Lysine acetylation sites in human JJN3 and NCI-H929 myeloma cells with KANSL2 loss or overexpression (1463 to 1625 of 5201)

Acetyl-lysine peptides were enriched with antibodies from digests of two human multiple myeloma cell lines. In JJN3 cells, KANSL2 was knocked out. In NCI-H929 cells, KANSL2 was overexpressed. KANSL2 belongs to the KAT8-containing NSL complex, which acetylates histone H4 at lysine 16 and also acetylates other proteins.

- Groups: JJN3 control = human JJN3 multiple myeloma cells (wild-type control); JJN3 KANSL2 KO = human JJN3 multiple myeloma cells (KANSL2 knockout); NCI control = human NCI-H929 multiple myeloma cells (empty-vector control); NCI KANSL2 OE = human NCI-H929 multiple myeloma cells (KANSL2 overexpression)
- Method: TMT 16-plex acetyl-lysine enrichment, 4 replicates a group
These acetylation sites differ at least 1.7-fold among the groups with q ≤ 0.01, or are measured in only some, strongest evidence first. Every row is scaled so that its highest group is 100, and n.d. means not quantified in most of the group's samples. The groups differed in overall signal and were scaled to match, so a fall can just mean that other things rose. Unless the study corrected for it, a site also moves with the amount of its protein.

| Gene | Site | Accession | Protein name | JJN3 control | JJN3 KANSL2 KO | NCI control | NCI KANSL2 OE |
| --- | --- | --- | --- | --- | --- | --- | --- |
| MRM3 | K122 | Q9HC36 | rRNA methyltransferase 3, mitochondrial | 100 | 92 | 39 | 39 |
| RAB11B | K179 | Q15907 | Ras-related protein Rab-11B | 45 | 30 | 100 | 92 |
| FBRS | K251 | Q9HAH7 | Probable fibrosin-1 | 73 | 100 | 37 | 37 |
| PGK1 | K361 | P00558 | Phosphoglycerate kinase 1 | 42 | 37 | 100 | 81 |
| ILF2 | K59 | Q12905 | Interleukin enhancer-binding factor 2 | 38 | 42 | 100 | 87 |
| ATP2A2 | K169 | P16615 | Sarcoplasmic/endoplasmic reticulum calcium ATPase 2 | 39 | 38 | 89 | 100 |
| TXNDC5 | K140 | Q8NBS9 | Thioredoxin domain-containing protein 5 | 36 | 34 | 100 | 99 |
| HCFC1 | K2005 | P51610 | Host cell factor 1 | 100 | 79 | 42 | 35 |
| STIP1 | K312 | P31948 | Stress-induced-phosphoprotein 1 | 32 | 41 | 100 | 99 |
| PHIP | K1399 | Q8WWQ0 | PH-interacting protein | 40 | 32 | 71 | 100 |
| HPF1 | K27 | Q9NWY4 | Histone PARylation factor 1 | 100 | 49 | 40 | 37 |
| H2AC20/H2AJ | K96 | Q16777 | Histone H2A type 2-C | 43 | 37 | 100 | 95 |
| FARSB | K7 | Q9NSD9 | Phenylalanine--tRNA ligase beta subunit | 43 | 37 | 91 | 100 |
| BOD1L1 | K1514 | Q8NFC6 | Biorientation of chromosomes in cell division protein 1-like 1 | 99 | 100 | 42 | 45 |
| MMUT | K89 | P22033 | Methylmalonyl-CoA mutase, mitochondrial | 100 | 99 | 50 | 41 |
| CTDSPL2 | K92 | Q05D32 | CTD small phosphatase-like protein 2 | 86 | 100 | 38 | 38 |
| RHOA | K162 | P61586 | Transforming protein RhoA | 38 | 25 | 100 | 95 |
| NUMA1 | K844 | Q14980 | Nuclear mitotic apparatus protein 1 | 39 | 37 | 100 | 100 |
| ACLY | K968 | P53396 | ATP-citrate synthase | 88 | 100 | 43 | 42 |
| NHERF1 | K240 | O14745 | Na(+)/H(+) exchange regulatory cofactor NHE-RF1 | 26 | 37 | 100 | 88 |
| LCLAT1 | K221 | Q6UWP7 | Lysocardiolipin acyltransferase 1 | 63 | 38 | 97 | 100 |
| DAZAP1 | K57 | Q96EP5 | DAZ-associated protein 1 | 40 | 32 | 100 | 96 |
| HSPD1 | K31 | P10809 | 60 kDa heat shock protein, mitochondrial | 42 | 52 | 100 | 95 |
| PGK1 | K275 | P00558 | Phosphoglycerate kinase 1 | 34 | 39 | 100 | 65 |
| SURF2 | K253 | Q15527 | Surfeit locus protein 2 | 100 | 96 | 38 | 43 |
| BRPF3 | K546 | Q9ULD4 | Bromodomain and PHD finger-containing protein 3 | 50 | 39 | 92 | 100 |
| DPF2 | K258 | Q92785 | Zinc finger protein ubi-d4 | 54 | 100 | 37 | 28 |
| SPATA5 | K470 | A0A6Q8PGU6 | Spermatogenesis-associated protein 5 | 100 | 91 | 37 | 34 |
| TOP2B | K42 | Q02880 | DNA topoisomerase 2-beta | 82 | 100 | 47 | 41 |
| SAMD9 | K1410 | Q5K651 | Sterile alpha motif domain-containing protein 9 | 49 | 40 | 95 | 100 |
| RPS2 | K65 | P15880 | Small ribosomal subunit protein uS5 | 34 | 25 | 93 | 100 |
| ATM | K385 | Q13315 | Serine-protein kinase ATM | 99 | 100 | 37 | 35 |
| MTR | K658 | Q99707 | Methionine synthase | 100 | 71 | 28 | 38 |
| RTFDC1 | K289 | A0A0A0MQR2 | Protein RTF2 homolog | 100 | 94 | 37 | 45 |
| SETBP1 | K1451 | Q9Y6X0 | SET-binding protein | 35 | 76 | 85 | 100 |
| ALDOA | K153 | P04075 | Fructose-bisphosphate aldolase A | 92 | 100 | 53 | 44 |
| ATP6V1A | K5 | P38606 | V-type proton ATPase catalytic subunit A | 90 | 100 | 44 | 42 |
| ERP29 | K48 | P30040 | Endoplasmic reticulum resident protein 29 | 23 | 32 | 90 | 100 |
| PDIA6 | K368 | Q15084 | Protein disulfide-isomerase A6 | 83 | 100 | 45 | 41 |
| MACF1 | K6311 | H3BPE1 | Microtubule-actin cross-linking factor 1, isoforms 1/2/3/5 | 100 | 78 | 39 | 35 |
| CEP128 | K629 | Q6ZU80 | Centrosomal protein of 128 kDa | 95 | 100 | 36 | 34 |
| CENATAC | K324 | Q86UT8 | Centrosomal AT-AC splicing factor | 100 | 74 | 37 | 47 |
| CSE1L | K83 | P55060 | Exportin-2 | 26 | 21 | 94 | 100 |
| PCBD2 | K121 | Q9H0N5 | Pterin-4-alpha-carbinolamine dehydratase 2 | 31 | 49 | 100 | 97 |
| AKAP8L | K257 | Q9ULX6 | A-kinase anchor protein 8-like | 70 | 100 | 42 | 42 |
| RAD50 | K651 | Q92878 | DNA repair protein RAD50 | 39 | 30 | 100 | 86 |
| ATP5F1E | K32 | P56381 | ATP synthase F(1) complex subunit epsilon, mitochondrial | 35 | 45 | 100 | 89 |
| JADE1 | K380 | Q6IE81 | Protein Jade-1 | 100 | 78 | 40 | 44 |
| GYS1 | K285 | P13807 | Glycogen [starch] synthase, muscle | 36 | 36 | 100 | 99 |
| RPL37A | K13 | P61513 | Large ribosomal subunit protein eL43 | 36 | 42 | 79 | 100 |
| STIP1 | K56 | P31948 | Stress-induced-phosphoprotein 1 | 24 | 23 | 83 | 100 |
| SARNP | K17 | P82979 | SAP domain-containing ribonucleoprotein | 29 | 32 | 100 | 94 |
| CCDC86 | K291 | Q9H6F5 | Coiled-coil domain-containing protein 86 | 35 | 42 | 98 | 100 |
| ATXN1 | K765 | P54253 | Ataxin-1 | 38 | 58 | 100 | 90 |
| CDV3 | K116 | Q9UKY7 | Protein CDV3 homolog | 48 | 34 | 100 | 87 |
| CARS2 | K407 | Q9HA77 | Probable cysteine--tRNA ligase, mitochondrial | 100 | 93 | 48 | 43 |
| CARNMT1 | K163 | Q8N4J0 | Carnosine N-methyltransferase | 40 | 44 | 97 | 100 |
| FAM50A | K152 | Q14320 | Protein FAM50A | 36 | 39 | 85 | 100 |
| VAPA | K174 | Q9P0L0 | Vesicle-associated membrane protein-associated protein A | 36 | 40 | 100 | 96 |
| BRPF3 | K550 | Q9ULD4 | Bromodomain and PHD finger-containing protein 3 | 38 | 37 | 79 | 100 |
| EML4 | K170 | Q9HC35 | Echinoderm microtubule-associated protein-like 4 | 100 | 69 | 32 | 31 |
| NEB | K7999 | P20929 | Nebulin | 100 | 62 | 34 | 36 |
| BIN2 | K27 | Q9UBW5 | Bridging integrator 2 | 36 | 34 | 100 | 85 |
| CAPZA1 | K97 | P52907 | F-actin-capping protein subunit alpha-1 | 93 | 100 | 44 | 41 |
| P4HB | K103 | P07237 | Protein disulfide-isomerase | 29 | 25 | 100 | 91 |
| ZNF646 | K688 | O15015 | Zinc finger protein 646 | 100 | 99 | 41 | 41 |
| CCT2 | K230 | P78371 | T-complex protein 1 subunit beta | 47 | 32 | 88 | 100 |
| HDLBP | K565 | Q00341 | Vigilin | 40 | 45 | 100 | 98 |
| RPL10A | K152 | P62906 | Large ribosomal subunit protein uL1 | 30 | 39 | 82 | 100 |
| DNAAF1 | K374 | Q8NEP3 | Dynein axonemal assembly factor 1 | 94 | 100 | 43 | 40 |
| ACIN1 | K359 | Q9UKV3 | Apoptotic chromatin condensation inducer in the nucleus | 77 | 100 | 42 | 32 |
| TMED4/TMED9 | K224 | Q7Z7H5 | Transmembrane emp24 domain-containing protein 4 | 42 | 33 | 97 | 100 |
| MECP2 | K22 | P51608 | Methyl-CpG-binding protein 2 | 34 | 37 | 100 | 85 |
| ME2 | K549 | P23368 | NAD-dependent malic enzyme, mitochondrial | 34 | 35 | 94 | 100 |
| ACTN4 | K437 | O43707 | Alpha-actinin-4 | 35 | 41 | 100 | 84 |
| SLK | K1114 | Q9H2G2 | STE20-like serine/threonine-protein kinase | 31 | 31 | 100 | 98 |
| PFKFB4 | K13 | Q16877 | 6-phosphofructo-2-kinase/fructose-2,6-bisphosphatase 4 | 85 | 100 | 43 | 32 |
| ADAR | K384 | P55265 | Double-stranded RNA-specific adenosine deaminase | 45 | 30 | 92 | 100 |
| ACLY | K554 | P53396 | ATP-citrate synthase | 87 | 100 | 47 | 40 |
| DNAJC1 | K344 | Q96KC8 | DnaJ homolog subfamily C member 1 | 31 | 30 | 94 | 100 |
| MTREX | K635 | P42285 | Exosome RNA helicase MTR4 | 47 | 33 | 71 | 100 |
| PFKP | K400 | Q01813 | ATP-dependent 6-phosphofructokinase, platelet type | 42 | 43 | 100 | 85 |
| DHCR7 | K4 | Q9UBM7 | 7-dehydrocholesterol reductase | 92 | 100 | 36 | 40 |
| MARS1 | K420 | P56192 | Methionine--tRNA ligase, cytoplasmic | 43 | 35 | 99 | 100 |
| H1-10 | K195 | Q92522 | Histone H1.10 | 38 | 31 | 100 | 72 |
| TAF3 | K266 | Q5VWG9 | Transcription initiation factor TFIID subunit 3 | 99 | 100 | 42 | 45 |
| WBP11 | K565 | Q9Y2W2 | WW domain-binding protein 11 | 87 | 100 | 44 | 40 |
| RPS24 | K99 | P62847 | 40S ribosomal protein S24 | 22 | 22 | 93 | 100 |
| ZRANB2 | K54 | O95218 | Zinc finger Ran-binding domain-containing protein 2 | 68 | 100 | 42 | 45 |
| NSRP1 | K465 | Q9H0G5 | Nuclear speckle splicing regulatory protein 1 | 72 | 100 | 40 | 39 |
| DOT1L | K1409 | Q8TEK3 | Histone-lysine N-methyltransferase, H3 lysine-79 specific | 100 | 93 | 32 | 37 |
| RBM28 | K708 | Q9NW13 | RNA-binding protein 28 | 19 | 24 | 87 | 100 |
| THRAP3 | K519 | Q9Y2W1 | Thyroid hormone receptor-associated protein 3 | 86 | 100 | 45 | 41 |
| RB1 | K925 | P06400 | Retinoblastoma-associated protein | 100 | 42 | 27 | 31 |
| WDHD1 | K941 | O75717 | WD repeat and HMG-box DNA-binding protein 1 | 100 | 90 | 32 | 47 |
| CLIC1 | K13 | O00299 | Chloride intracellular channel protein 1 | 100 | 87 | 53 | 39 |
| NOLC1 | K197 | Q14978 | Nucleolar and coiled-body phosphoprotein 1 | 84 | 100 | 41 | 40 |
| XRCC6 | K591 | P12956 | X-ray repair cross-complementing protein 6 | 39 | 34 | 97 | 100 |
| UBE2J1 | K8 | Q9Y385 | Ubiquitin-conjugating enzyme E2 J1 | 39 | 39 | 90 | 100 |
| WDR1 | K484 | O75083 | WD repeat-containing protein 1 | 37 | 31 | 98 | 100 |
| TCF3 | K498 | P15923 | Transcription factor E2-alpha | 35 | 54 | 100 | 97 |
| RRP12 | K789 | Q5JTH9 | RRP12-like protein | 42 | 36 | 100 | 85 |
| ANAPC7 | K229 | Q9UJX3 | Anaphase-promoting complex subunit 7 | 100 | 84 | 47 | 44 |
| NASP | K698 | P49321 | Nuclear autoantigenic sperm protein | 88 | 100 | 39 | 32 |
| NKTR | K1224 | P30414 | NK-tumor recognition protein | 86 | 100 | 42 | 41 |
| PHF8 | K682 | Q9UPP1 | Histone lysine demethylase PHF8 | 100 | 32 | 65 | 51 |
| RPS3A | K85 | P61247 | Small ribosomal subunit protein eS1 | 39 | 30 | 100 | 95 |
| GOT2 | K234 | P00505 | Aspartate aminotransferase, mitochondrial | 86 | 100 | 41 | 37 |
| CDK12 | K504 | Q9NYV4 | Cyclin-dependent kinase 12 | 86 | 100 | 42 | 42 |
| HSDL2 | K42 | Q6YN16 | Hydroxysteroid dehydrogenase-like protein 2 | 100 | 95 | 40 | 40 |
| CAPN2 | K7 | P17655 | Calpain-2 catalytic subunit | 43 | 43 | 100 | 96 |
| GDI2 | K288 | P50395 | Rab GDP dissociation inhibitor beta | 33 | 53 | 86 | 100 |
| CHTF18 | K343 | Q8WVB6 | Chromosome transmission fidelity protein 18 homolog | 76 | 100 | 41 | 44 |
| NFKBIE | K494 | O00221 | NF-kappa-B inhibitor epsilon | 100 | 85 | 37 | 42 |
| FBXO22 | K194 | Q8NEZ5 | F-box only protein 22 | 45 | 30 | 100 | 68 |
| NOP56 | K158 | O00567 | Nucleolar protein 56 | 40 | 35 | 88 | 100 |
| UBN2 | K572 | Q6ZU65 | Ubinuclein-2 | 67 | 31 | 90 | 100 |
| MDC1 | K1016 | Q14676 | Mediator of DNA damage checkpoint protein 1 | 100 | 97 | 42 | 47 |
| MSN | K327 | P26038 | Moesin | 43 | 32 | 100 | 98 |
| THEM4 | K66 | Q5T1C6 | Acyl-coenzyme A thioesterase THEM4 | 39 | 40 | 100 | 80 |
| LONP1 | K796 | P36776 | Lon protease homolog, mitochondrial | 40 | 43 | 100 | 81 |
| RPL12 | K48 | P30050 | Large ribosomal subunit protein uL11 | 32 | 31 | 86 | 100 |
| UMPS | K162 | P11172 | Uridine 5'-monophosphate synthase | 100 | 97 | 46 | 35 |
| FKBP5 | K352 | Q13451 | Peptidyl-prolyl cis-trans isomerase FKBP5 | 44 | 34 | 100 | 98 |
| MAT2A | K163 | P31153 | S-adenosylmethionine synthase isoform type-2 | 38 | 37 | 96 | 100 |
| NSUN2 | K508 | Q08J23 | RNA cytosine C(5)-methyltransferase NSUN2 | 96 | 100 | 44 | 53 |
| HADHB | K181 | P55084 | Trifunctional enzyme subunit beta, mitochondrial | 88 | 100 | 42 | 42 |
| CALR | K48 | P27797 | Calreticulin | 39 | 31 | 100 | 88 |
| LONP1 | K232 | P36776 | Lon protease homolog, mitochondrial | 38 | 37 | 91 | 100 |
| TIMM44 | K249 | O43615 | Mitochondrial import inner membrane translocase subunit TIM44 | 54 | 41 | 100 | 88 |
| RAD9A | K2 | Q99638 | Cell cycle checkpoint control protein RAD9A | 49 | 43 | 100 | 99 |
| HMGB1/HMGB2 | K12 | P09429 | High mobility group protein B1 | 72 | 100 | 44 | 31 |
| UBE2M | K8 | P61081 | NEDD8-conjugating enzyme Ubc12 | 65 | 100 | 39 | 42 |
| HP1BP3 | K217 | Q5SSJ5 | Heterochromatin protein 1-binding protein 3 | 41 | 41 | 100 | 88 |
| DNAJC19 | K115 | Q96DA6 | Mitochondrial import inner membrane translocase subunit TIM14 | 51 | 39 | 94 | 100 |
| ACADVL | K635 | P49748 | Very long-chain specific acyl-CoA dehydrogenase, mitochondrial | 40 | 40 | 100 | 96 |
| SSB | K224 | P05455 | Lupus La protein | 30 | 34 | 92 | 100 |
| CDK5 | K56 | Q00535 | Cyclin-dependent kinase 5 | 90 | 43 | 93 | 100 |
| ME2 | K240 | P23368 | NAD-dependent malic enzyme, mitochondrial | 38 | 38 | 100 | 36 |
| DPF2 | K196 | Q92785 | Zinc finger protein ubi-d4 | 100 | 76 | 26 | 31 |
| MGA | K1207 | Q8IWI9 | MAX gene-associated protein | 100 | 86 | 38 | 46 |
| ME2 | K74 | P23368 | NAD-dependent malic enzyme, mitochondrial | 38 | 33 | 100 | 88 |
| SCP2 | K453 | P22307 | Sterol carrier protein 2 | 98 | 100 | 51 | 43 |
| HSPA9 | K610 | P38646 | Stress-70 protein, mitochondrial | 38 | 45 | 100 | 83 |
| HMGCL | K93 | P35914 | Hydroxymethylglutaryl-CoA lyase, mitochondrial | 100 | 92 | 51 | 43 |
| KANSL2 | K469 | Q9H9L4 | KAT8 regulatory NSL complex subunit 2 | 32 | 26 | 20 | 100 |
| UBA2 | K623 | Q9UBT2 | SUMO-activating enzyme subunit 2 | 75 | 100 | 44 | 40 |
| LMNA | K201 | P02545 | Prelamin-A/C | 43 | 54 | 100 | 80 |
| RAD50 | K996 | Q92878 | DNA repair protein RAD50 | 52 | 40 | 100 | 89 |
| ACTN4 | K625 | O43707 | Alpha-actinin-4 | 49 | 43 | 100 | 87 |
| TASP1 | K24 | Q9H6P5 | Threonine aspartase 1 | 82 | 100 | 37 | 41 |
| PDHX | K223 | O00330 | Pyruvate dehydrogenase protein X component, mitochondrial | 55 | 35 | 88 | 100 |
| UGGT1 | K1531 | Q9NYU2 | UDP-glucose:glycoprotein glucosyltransferase 1 | 36 | 26 | 98 | 100 |
| MIA3 | K1514 | Q5JRA6 | Transport and Golgi organization protein 1 homolog | 36 | 42 | 100 | 95 |
| PNPT1 | K315 | Q8TCS8 | Polyribonucleotide nucleotidyltransferase 1, mitochondrial | 41 | 41 | 100 | 99 |
| IRF5 | K309 | Q13568 | Interferon regulatory factor 5 | 100 | 84 | 40 | 43 |
| ALDH1B1 | K364 | P30837 | Aldehyde dehydrogenase X, mitochondrial | 37 | 39 | 100 | 83 |
| HSPA4 | K631 | P34932 | Heat shock 70 kDa protein 4 | 37 | 43 | 89 | 100 |
| HMGN5 | K146 | P82970 | High mobility group nucleosome-binding domain-containing protein 5 | 85 | 100 | 58 | 27 |
| TMED9 | K95 | Q9BVK6 | Transmembrane emp24 domain-containing protein 9 | 33 | 34 | 100 | 100 |
| NOLC1 | K579 | Q14978 | Nucleolar and coiled-body phosphoprotein 1 | 100 | 94 | 41 | 48 |
| MTDH | K504 | Q86UE4 | Protein LYRIC | 39 | 38 | 100 | 83 |
| RRP9 | K97 | O43818 | U3 small nucleolar RNA-interacting protein 2 | 38 | 22 | 100 | 100 |